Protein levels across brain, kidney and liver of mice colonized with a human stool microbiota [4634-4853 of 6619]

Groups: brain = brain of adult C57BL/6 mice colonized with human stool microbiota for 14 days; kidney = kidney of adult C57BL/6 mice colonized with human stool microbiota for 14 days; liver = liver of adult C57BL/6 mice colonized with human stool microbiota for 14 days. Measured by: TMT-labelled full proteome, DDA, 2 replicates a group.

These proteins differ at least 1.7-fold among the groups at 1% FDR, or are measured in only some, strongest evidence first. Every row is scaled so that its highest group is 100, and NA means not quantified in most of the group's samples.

| Gene | Description | brain | kidney | liver |
| --- | --- | --- | --- | --- |
| Slc25a51 | Mitochondrial nicotinamide adenine dinucleotide transporter SLC25A51 | 86 | 100 | 45 |
| Rac2 | Ras-related C3 botulinum toxin substrate 2 | 43 | 65 | 100 |
| Pak2 | Serine/threonine-protein kinase PAK 2 | 100 | 55 | 45 |
| Tmem72 | Transmembrane protein 72 | 45 | 100 | 45 |
| Golm2 | Protein GOLM2 | 98 | 100 | 45 |
| Vezt | Vezatin | 100 | 46 | 48 |
| Zcchc7 | Zinc finger CCHC domain-containing protein 7 | 45 | 68 | 100 |
| Selplg | P-selectin glycoprotein ligand 1 | 100 | 46 | 46 |
| Maz | Myc-associated zinc finger protein | 100 | 57 | 42 |
| Wdr13 | WD repeat-containing protein 13 | 100 | 52 | 46 |
| P10404 | MLV-related proviral Env polyprotein | 45 | 100 | 72 |
| Aifm2 | Ferroptosis suppressor protein 1 | 45 | 74 | 100 |
| Wnk1 | Serine/threonine-protein kinase WNK1 | 100 | 46 | 54 |
| Bhlhe22 | Class E basic helix-loop-helix protein 22 | 100 | 40 | 46 |
| Cd44 | CD44 antigen | 100 | 45 | 64 |
| Cfh | Complement factor H | 46 | 100 | 97 |
| Tmem181a | Transmembrane protein 181A | 100 | 46 | 48 |
| Reps2 | RalBP1-associated Eps domain-containing protein 2 | 100 | 55 | 46 |
| Erg28 | Ergosterol biosynthetic protein 28 homolog | 48 | 46 | 100 |
| Myo16 | Unconventional myosin-XVI | 100 | 45 | 53 |
| Aldh3b2 | Aldehyde dehydrogenase family 3 member B2 | 38 | 100 | 37 |
| Ifit1 | Antiviral innate immune response effector IFIT1 | 45 | 57 | 100 |
| Acot4 | Peroxisomal succinyl-coenzyme A thioesterase | 45 | 100 | 63 |
| Eif4g1 | Eukaryotic translation initiation factor 4 gamma 1 | 45 | 59 | 100 |
| Rpl36 | Large ribosomal subunit protein eL36 | 42 | 59 | 100 |
| Rab9b | Ras-related protein Rab-9B | 100 | 45 | 59 |
| Nmnat1 | Nicotinamide/nicotinic acid mononucleotide adenylyltransferase 1 | 45 | 72 | 100 |
| Errfi1 | ERBB receptor feedback inhibitor 1 | 45 | 70 | 100 |
| Maf | Transcription factor Maf | 45 | 100 | 80 |
| Prmt1 | Protein arginine N-methyltransferase 1 | 100 | 49 | 46 |
| Veph1 | Ventricular zone-expressed PH domain-containing protein 1 | 44 | 100 | 56 |
| Gramd1c | Protein Aster-C | 46 | 55 | 100 |
| Nhs | NHS actin-remodeling regulator | 66 | 100 | 44 |
| Gimd1 | GTPase IMAP family member GIMD1 | 44 | 44 | 100 |
| Idi1 | Isopentenyl-diphosphate Delta-isomerase 1 | 42 | 65 | 100 |
| Trmt10c | tRNA methyltransferase 10 homolog C | 46 | 100 | 80 |
| Rnf5 | E3 ubiquitin-protein ligase RNF5 | 45 | 66 | 100 |
| Vangl1 | Vang-like protein 1 | 44 | 100 | 86 |
| Tmem41a | Transmembrane protein 41A | 45 | 74 | 100 |
| Tbp | TATA-box-binding protein | 100 | 65 | 45 |
| Sh3bp5l | SH3 domain-binding protein 5-like | 100 | 56 | 46 |
| Reln | Reelin | 100 | 45 | 61 |
| Hdac5 | Histone deacetylase 5 | 100 | 46 | 48 |
| Pstpip2 | Proline-serine-threonine phosphatase-interacting protein 2 | 46 | 80 | 100 |
| Vti1a | Vesicle transport through interaction with t-SNAREs homolog 1A | 100 | 63 | 45 |
| Rangrf | Ran guanine nucleotide release factor | 100 | 46 | 47 |
| Taf15 | TAF15 RNA polymerase II, TATA box binding protein (TBP)-associated factor | 45 | 66 | 100 |
| Alas1 | 5-aminolevulinate synthase, non-specific, mitochondrial | 41 | 94 | 100 |
| Dna2 | DNA replication ATP-dependent helicase/nuclease DNA2 | 100 | 38 | 38 |
| Txn2 | Thioredoxin, mitochondrial | 46 | 94 | 100 |
| Stam | Signal transducing adapter molecule 1 | 100 | 52 | 46 |
| Rab38 | Ras-related protein Rab-38 | 86 | 100 | 39 |
| Hemk1 | MTRF1L release factor glutamine methyltransferase | 43 | 80 | 100 |
| Cep43 | Centrosomal protein 43 | 45 | 72 | 100 |
| Itprip | Inositol 1,4,5-trisphosphate receptor-interacting protein | 46 | 92 | 100 |
| Cyp20a1 | Cytochrome P450 20A1 | 46 | 82 | 100 |
| Cnn1 | Calponin-1 | 47 | 100 | 46 |
| Lamb2 | Laminin subunit beta-2 | 62 | 100 | 44 |
| Tomm70 | Mitochondrial import receptor subunit TOM70 | 100 | 46 | 54 |
| Bbs2 | BBSome complex member BBS2 | 100 | 84 | 46 |
| Maged1 | Melanoma-associated antigen D1 | 100 | 46 | 49 |
| Gpd2 | Glycerol-3-phosphate dehydrogenase, mitochondrial | 100 | 66 | 46 |
| Pdpk1 | 3-phosphoinositide-dependent protein kinase 1 | 100 | 49 | 46 |
| Parl | Presenilin-associated rhomboid-like protein, mitochondrial | 46 | 100 | 83 |
| Plgrkt | Plasminogen receptor (KT) | 100 | 94 | 46 |
| Arhgef5 | Rho guanine nucleotide exchange factor 5 | 46 | 100 | 65 |
| Mtg1 | Mitochondrial ribosome-associated GTPase 1 | 46 | 100 | 61 |
| Rps24 | Small ribosomal subunit protein eS24 | 46 | 59 | 100 |
| Zkscan3 | Zinc finger protein with KRAB and SCAN domains 3 | 46 | 79 | 100 |
| Mettl8 | tRNA N(3)-cytidine methyltransferase METTL8, mitochondrial | 46 | 100 | 58 |
| Rnf128 | E3 ubiquitin-protein ligase RNF128 | 46 | 88 | 100 |
| Os9 | Protein OS-9 | 46 | 59 | 100 |
| Adarb1 | Double-stranded RNA-specific editase 1 | 100 | 46 | 61 |
| Akt1 | RAC-alpha serine/threonine-protein kinase | 100 | 46 | 51 |
| Hnmt | Histamine N-methyltransferase | 52 | 46 | 100 |
| Bak1 | Bcl-2 homologous antagonist/killer | 45 | 90 | 100 |
| Trip10 | Cdc42-interacting protein 4 | 46 | 100 | 76 |
| Ears2 | Nondiscriminating glutamyl-tRNA synthetase EARS2, mitochondrial | 46 | 83 | 100 |
| Rnf114 | E3 ubiquitin-protein ligase RNF114 | 46 | 67 | 100 |
| Wdr44 | WD repeat-containing protein 44 | 100 | 47 | 47 |
| Cmip | C-Maf-inducing protein | 100 | 85 | 46 |
| Spn | Leukosialin | 46 | 80 | 100 |
| Papss1 | Bifunctional 3'-phosphoadenosine 5'-phosphosulfate synthase 1 | 65 | 100 | 46 |
| Net1 | Neuroepithelial cell-transforming gene 1 protein | 46 | 100 | 63 |
| Tmem130 | Transmembrane protein 130 | 100 | 48 | 44 |
| Atox1 | Copper transport protein ATOX1 | 46 | 93 | 100 |
| Epb42 | Protein 4.2 | 40 | 100 | 78 |
| Sesn2 | Sestrin-2 | 44 | 100 | 70 |
| Pigq | Phosphatidylinositol N-acetylglucosaminyltransferase subunit Q | 54 | 100 | 46 |
| G3bp1 | Ras GTPase-activating protein-binding protein 1 | 46 | 94 | 100 |
| Prkd1 | Serine/threonine-protein kinase D1 | 100 | 47 | 48 |
| Rarres1 | Retinoic acid receptor responder (tazarotene-induced) 1 | 44 | 43 | 100 |
| Stmn4 | Stathmin-4 | 100 | 44 | 42 |
| Ilf2 | Interleukin enhancer-binding factor 2 | 100 | 54 | 46 |
| Dgkd | Diacylglycerol kinase delta | 100 | 56 | 46 |
| Ppp6r2 | Serine/threonine-protein phosphatase 6 regulatory subunit 2 | 100 | 42 | 50 |
| Capza2 | F-actin-capping protein subunit alpha-2 | 100 | 47 | 48 |
| Uvssa | UV-stimulated scaffold protein A | 46 | 66 | 100 |
| Vrk2 | Serine/threonine-protein kinase VRK2 | 46 | 79 | 100 |
| Mtnd5 | NADH-ubiquinone oxidoreductase chain 5 | 66 | 100 | 46 |
| Dvl2 | Segment polarity protein dishevelled homolog DVL-2 | 100 | 52 | 46 |
| C1qtnf7 | Complement C1q tumor necrosis factor-related protein 7 | 34 | 100 | 36 |
| Mks1 | Tectonic-like complex member MKS1 | 85 | 100 | 45 |
| Ahsp | Alpha-hemoglobin-stabilizing protein | 41 | 100 | 92 |
| Rpia | Ribose-5-phosphate isomerase | 46 | 100 | 64 |
| Mtcl1 | Microtubule cross-linking factor 1 | 100 | 46 | 54 |
| Lrfn1 | Leucine-rich repeat and fibronectin type III domain-containing protein 1 | 100 | 47 | 49 |
| Abhd2 | Monoacylglycerol lipase ABHD2 | 45 | 100 | 81 |
| Cd4 | T-cell surface glycoprotein CD4 | 33 | 99 | 100 |
| Itgav | Integrin alpha-V | 100 | 77 | 46 |
| Cops7b | COP9 signalosome complex subunit 7b | 100 | 50 | 46 |
| Dnajb9 | DnaJ homolog subfamily B member 9 | 48 | 47 | 100 |
| Cyth3 | Cytohesin-3 | 100 | 48 | 47 |
| Qdpr | Dihydropteridine reductase | 46 | 47 | 100 |
| Cbr1 | Carbonyl reductase [NADPH] 1 | 73 | 44 | 100 |
| Stau2 | Double-stranded RNA-binding protein Staufen homolog 2 | 100 | 57 | 45 |
| Kctd14 | Potassium channel tetramerisation domain-containing 14 | 100 | 38 | 48 |
| Dusp23 | Dual specificity protein phosphatase 23 | 46 | 75 | 100 |
| Prdm2 | PR domain-containing 2, with ZNF domain | 46 | 83 | 100 |
| Vps13a | Intermembrane lipid transfer protein VPS13A | 100 | 63 | 46 |
| Frk | Tyrosine-protein kinase FRK | 46 | 100 | 61 |
| Dlg1 | Disks large homolog 1 | 100 | 62 | 46 |
| Coil | Coilin | 100 | 47 | 47 |
| Rnf113a2 | Ring finger protein 113A2 | 46 | 49 | 100 |
| Cyp2c38 | Cytochrome P450 2C38 | 64 | 43 | 100 |
| Mycbp | c-Myc-binding protein | 47 | 100 | 96 |
| Nlk | Serine/threonine-protein kinase NLK | 100 | 45 | 46 |
| Epha1 | Ephrin type-A receptor 1 | 46 | 79 | 100 |
| Arhgef37 | Rho guanine nucleotide exchange factor 37 | 43 | 52 | 100 |
| Ptpn13 | Tyrosine-protein phosphatase non-receptor type 13 | 53 | 100 | 46 |
| Phaf1 | Phagosome assembly factor 1 | 100 | 42 | 60 |
| Als2cl | ALS2 C-terminal-like protein | 46 | 73 | 100 |
| Gm50478 | Predicted gene, 50478 | 46 | 78 | 100 |
| Derl1 | Derlin-1 | 46 | 83 | 100 |
| Rabl2 | Rab-like protein 2A | 100 | 52 | 47 |
| Ust | Uronyl 2-sulfotransferase | 100 | 46 | 50 |
| Slc41a3 | Solute carrier family 41 member 3 | 100 | 46 | 57 |
| Tbc1d10a | TBC1 domain family member 10A | 59 | 100 | 46 |
| Hspa1b | Heat shock 70 kDa protein 1B | 46 | 100 | 56 |
| Rpl15 | Large ribosomal subunit protein eL15 | 46 | 62 | 100 |
| Zcchc18 | Zinc finger CCHC domain-containing protein 18 | 100 | 42 | 73 |
| Kcnh7 | Voltage-gated inwardly rectifying potassium channel KCNH7 | 100 | 46 | 58 |
| Pdss1 | All trans-polyprenyl-diphosphate synthase PDSS1 | 46 | 100 | 69 |
| Serpinh1 | Serpin H1 | 47 | 100 | 51 |
| Cyp2b19 | Cytochrome P450 2B19 | 100 | 45 | 56 |
| Jakmip3 | Janus kinase and microtubule-interacting protein 3 | 100 | 46 | 59 |
| Rab33b | Ras-related protein Rab-33B | 100 | 48 | 47 |
| Arhgap1 | Rho GTPase-activating protein 1 | 91 | 100 | 47 |
| Sipa1l2 | Signal-induced proliferation-associated 1-like protein 2 | 100 | 48 | 47 |
| Slc35g1 | Solute carrier family 35 member G1 | 44 | 75 | 100 |
| Mrpl57 | Large ribosomal subunit protein mL63 | 47 | 100 | 88 |
| Thbd | Thrombomodulin | 97 | 100 | 41 |
| Abce1 | ATP-binding cassette sub-family E member 1 | 46 | 58 | 100 |
| Otulin | Ubiquitin thioesterase otulin | 47 | 52 | 100 |
| Ptprd | Receptor-type tyrosine-protein phosphatase delta | 100 | 47 | 52 |
| Copb1 | Coatomer subunit beta | 46 | 81 | 100 |
| Abcf1 | ATP-binding cassette sub-family F member 1 | 46 | 63 | 100 |
| Nceh1 | Neutral cholesterol ester hydrolase 1 | 59 | 100 | 46 |
| Erp44 | Endoplasmic reticulum resident protein 44 | 46 | 67 | 100 |
| Osbpl1a | Oxysterol-binding protein-related protein 1 | 100 | 46 | 71 |
| Tmem120a | Transmembrane protein 120A | 45 | 81 | 100 |
| Wdr48 | WD repeat-containing protein 48 | 100 | 58 | 46 |
| Cav2 | Caveolin-2 | 57 | 100 | 44 |
| Tek | Angiopoietin-1 receptor | 47 | 100 | 55 |
| Trim14 | Tripartite motif-containing protein 14 | 49 | 47 | 100 |
| Dipk1b | Divergent protein kinase domain 1B | 100 | 41 | 35 |
| Slc38a10 | Solute carrier family 38 member 10 | 47 | 95 | 100 |
| Tenm1 | Teneurin-1 | 100 | 46 | 58 |
| Rars2 | Probable arginine--tRNA ligase, mitochondrial | 47 | 100 | 55 |
| Bcorl1 | BCL-6 corepressor-like protein 1 | 48 | 100 | 47 |
| Tfrc | Transferrin receptor protein 1 | 100 | 75 | 46 |
| Rtp4 | Receptor-transporting protein 4 | 47 | 57 | 100 |
| Col1a1 | Collagen alpha-1(I) chain | 34 | 100 | 51 |
| Ccp110 | Centriolar coiled-coil protein of 110 kDa | 100 | 46 | 70 |
| Ptpn21 | Tyrosine-protein phosphatase non-receptor type 21 | 47 | 100 | 85 |
| Twnk | Twinkle mtDNA helicase | 47 | 79 | 100 |
| Shd | SH2 domain-containing adapter protein D | 100 | 48 | 47 |
| Upf1 | Regulator of nonsense transcripts 1 | 46 | 65 | 100 |
| Actr1b | Beta-centractin | 100 | 55 | 42 |
| Gnas | Guanine nucleotide-binding protein G(s) subunit alpha isoforms XLas | 100 | 67 | 46 |
| Spry4 | Protein sprouty homolog 4 | 57 | 42 | 100 |
| Tmtc3 | Protein O-mannosyl-transferase TMTC3 | 47 | 100 | 88 |
| Tmem115 | Transmembrane protein 115 | 47 | 100 | 77 |
| Utp14b | U3 small nucleolar RNA-associated protein 14 homolog B | 47 | 51 | 100 |
| Mrpl33 | Large ribosomal subunit protein bL33m | 47 | 100 | 89 |
| Grpel1 | GrpE protein homolog 1, mitochondrial | 47 | 81 | 100 |
| Trmt2b | tRNA (uracil-5-)-methyltransferase homolog B | 45 | 66 | 100 |
| Gskip | GSK3B-interacting protein | 100 | 47 | 48 |
| Pml | Protein PML | 47 | 93 | 100 |
| Emg1 | Ribosomal RNA small subunit methyltransferase NEP1 | 46 | 72 | 100 |
| Peds1 | Plasmanylethanolamine desaturase 1 | 43 | 100 | 44 |
| Htr2c | 5-hydroxytryptamine receptor 2C | 42 | 42 | 100 |
| Osgepl1 | tRNA N6-adenosine threonylcarbamoyltransferase, mitochondrial | 46 | 60 | 100 |
| Hp1bp3 | Heterochromatin protein 1-binding protein 3 | 100 | 69 | 46 |
| Taco1 | Translational activator of cytochrome c oxidase 1 | 47 | 100 | 97 |
| Psmg3 | Proteasome assembly chaperone 3 | 47 | 52 | 100 |
| Pm20d2 | Xaa-Arg dipeptidase | 46 | 96 | 100 |
| Tvp23b | Golgi apparatus membrane protein TVP23 homolog B | 47 | 100 | 75 |
| Mrpl43 | Large ribosomal subunit protein mL43 | 47 | 100 | 87 |
| Slirp | SRA stem-loop-interacting RNA-binding protein, mitochondrial | 47 | 100 | 98 |
| Mrps18b | Small ribosomal subunit protein mS40 | 47 | 100 | 87 |
| Ttc1 | Tetratricopeptide repeat protein 1 | 100 | 47 | 48 |
| Filip1l | Filamin A-interacting protein 1-like | 47 | 100 | 70 |
| Trmt1 | tRNA (guanine(26)-N(2))-dimethyltransferase | 42 | 67 | 100 |
| Dzip3 | E3 ubiquitin-protein ligase DZIP3 | 100 | 46 | 45 |
| Slc9a2 | Sodium/hydrogen exchanger 2 | 46 | 100 | 49 |
| Mrps6 | Small ribosomal subunit protein bS6m | 47 | 100 | 81 |
| Znf704 | Zinc finger protein 704 | 100 | 77 | 46 |
| Spp2 | Secreted phosphoprotein 24 | 47 | 100 | 70 |
| Gbp7 | Guanylate-binding protein 7 | 47 | 75 | 100 |
| Mns1 | Meiosis-specific nuclear structural protein 1 | 47 | 81 | 100 |
| Alkbh3 | Alpha-ketoglutarate-dependent dioxygenase alkB homolog 3 | 47 | 68 | 100 |
| Dcbld2 | Discoidin, CUB and LCCL domain-containing protein 2 | 100 | 48 | 47 |
| Pde4b | Phosphodiesterase | 100 | 49 | 47 |
| Ppid | Peptidyl-prolyl cis-trans isomerase D | 100 | 47 | 93 |
| Tmem52b | Transmembrane protein 52B | 37 | 100 | 38 |
| Wipf2 | WAS/WASL-interacting protein family member 2 | 100 | 51 | 47 |
| Hck | Tyrosine-protein kinase HCK | 100 | 58 | 47 |
| Trim37 | E3 ubiquitin-protein ligase TRIM37 | 100 | 47 | 51 |
| Dyrk1a | Dual specificity tyrosine-phosphorylation-regulated kinase 1A | 100 | 47 | 49 |